Title: Polar sugars and organic acids in colonic mucosa of conventional, germ-free and colonized germ-free mice after acute restraint stress

Polar metabolites were measured by HILIC mass spectrometry in colonic mucosal scrapings from adult male C57BL/6 mice. The mice were conventional, germ-free, or germ-free animals colonized at weaning through used bedding from conventional mice, and were sampled unstressed, immediately after a 15-minute tube restraint, or 45 minutes later. Many dietary sugars and sugar alcohols reaching the colon are normally fermented by bacteria into short-chain and other organic acids.

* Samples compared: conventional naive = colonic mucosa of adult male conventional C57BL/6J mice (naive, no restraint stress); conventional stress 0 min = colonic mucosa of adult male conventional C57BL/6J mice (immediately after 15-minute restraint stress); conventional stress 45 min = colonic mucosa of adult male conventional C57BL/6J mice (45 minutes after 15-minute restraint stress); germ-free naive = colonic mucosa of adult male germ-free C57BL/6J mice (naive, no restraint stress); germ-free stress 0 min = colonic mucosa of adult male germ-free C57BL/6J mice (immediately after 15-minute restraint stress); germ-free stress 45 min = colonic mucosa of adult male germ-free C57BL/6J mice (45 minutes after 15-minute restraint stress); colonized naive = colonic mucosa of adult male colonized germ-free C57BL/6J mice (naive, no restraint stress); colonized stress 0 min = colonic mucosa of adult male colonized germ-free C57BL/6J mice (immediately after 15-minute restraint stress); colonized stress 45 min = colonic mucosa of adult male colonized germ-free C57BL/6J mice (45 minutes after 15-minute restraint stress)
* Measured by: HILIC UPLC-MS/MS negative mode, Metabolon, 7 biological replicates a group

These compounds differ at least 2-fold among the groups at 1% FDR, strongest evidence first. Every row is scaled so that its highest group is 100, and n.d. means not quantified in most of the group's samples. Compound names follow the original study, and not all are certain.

metabolite	conventional naive	conventional stress 0 min	conventional stress 45 min	germ-free naive	germ-free stress 0 min	germ-free stress 45 min	colonized naive	colonized stress 0 min	colonized stress 45 min
Mannonic acid (tentative)	3	2	2	92	100	60	1	2	2
Mannitol or Sorbitol	1	1	1	100	75	68	2	2	2
Gluconic acid	2	2	2	100	48	48	<1	1	1
Quinic acid	2	1	2	100	72	35	1	1	1
Galactitol	6	5	7	100	82	78	5	6	7
Galactonic acid	6	6	8	100	72	68	5	6	6
Ethylmalonic acid	100	89	92	8	10	10	50	61	66
3-Hydroxybutyric acid	75	98	100	18	12	25	34	61	72
Glutaric acid	100	49	64	7	6	5	45	61	67
Methylsuccinic acid	100	69	63	15	15	13	42	62	56
Arabitol or Xylitol	22	21	27	100	95	73	15	20	22
Ribulonic acid or Xylulonic acid or Lyxonic acid (tentative)	19	19	23	68	100	75	14	22	27
Arabonic acid or Xylonic acid	22	19	28	100	88	88	12	17	19
Ribitol	21	32	32	100	94	93	17	29	37
Maleic acid	16	20	25	98	100	76	15	19	20
Xylose	100	61	65	10	6	6	25	53	61
Ribulose or Xylulose	28	22	28	75	100	52	17	21	28
Sedoheptulose	35	30	43	97	100	73	11	18	33
Ribonic acid	11	14	18	100	79	67	14	21	18
Citraconic acid or Glutaconic acid	21	20	23	81	100	76	20	23	25
Tricarballylic acid	93	52	60	16	16	25	43	100	78
N-Acetylalanine	40	33	37	91	100	79	26	36	35
Fructose	24	22	28	100	98	75	17	22	21
2-O-Methylascorbic acid	58	41	66	97	100	87	32	41	50
Salicylic acid	100	36	50	34	32	23	44	45	51
3,4-Dihydroxybutyric acid	55	47	60	100	97	73	24	54	58
2-Hydroxyisovaleric acid	67	71	93	37	39	34	49	71	100
Dihydroorotic acid	27	21	47	70	82	100	34	40	51
CDP-choline	85	100	92	29	25	42	77	85	100
Pyruvic acid	83	73	100	33	34	33	48	64	90
alpha-Ketoglutaramate (tentative)	37	30	43	100	92	92	26	41	39
Mannose	57	54	64	100	89	77	29	40	54
2-Hydroxybutyric acid or 2-Hydroxyisobutyric acid	60	60	100	41	43	49	45	71	79
Ascorbic acid 3-sulfate (tentative)	30	31	41	72	100	77	27	55	37
Ribose	37	31	46	87	100	91	28	38	52
N2-Acetyllysine	25	17	27	72	72	100	43	53	58
3-Hydroxyisovaleric acid	75	68	100	69	35	44	44	87	91
3-Hydroxyisobutyric acid	65	100	79	53	46	62	30	88	86
Gulonic acid (tentative)	58	56	70	100	97	65	31	45	50
N-Glycolylneuraminic acid	68	56	100	35	26	32	31	71	48
Threonic acid	66	75	100	49	43	38	54	55	81
CMP-N-acetylneuraminic acid	66	82	100	52	33	46	55	69	78
CDP-ethanolamine	80	82	87	51	31	59	64	77	100
2-Oxoglutaric acid	60	47	59	62	74	100	28	41	50
Glucose 6-phosphate	79	89	100	48	45	43	49	92	88
Mannose 6-phosphate	86	100	98	50	44	47	52	99	83
Succinic acid	65	65	100	46	52	62	40	54	89
Glucose	52	52	61	45	62	40	55	100	73
Mevalonic acid	83	68	90	60	54	45	42	84	100
Galactose 1-phosphate	88	93	100	81	45	80	51	79	86
Glucosamine 6-phosphate	83	76	100	57	47	63	43	63	90

Sugar alcohols and sugar acids such as mannitol or sorbitol, galactitol, gluconate and arabitol, as well as quinate, are far higher in germ-free mucosa, where no bacteria ferment them. Microbiota-dependent organic acids such as ethylmalonate, glutarate and methylsuccinate are correspondingly lower in germ-free mice, and colonized mice recover much, though not all, of the conventional level.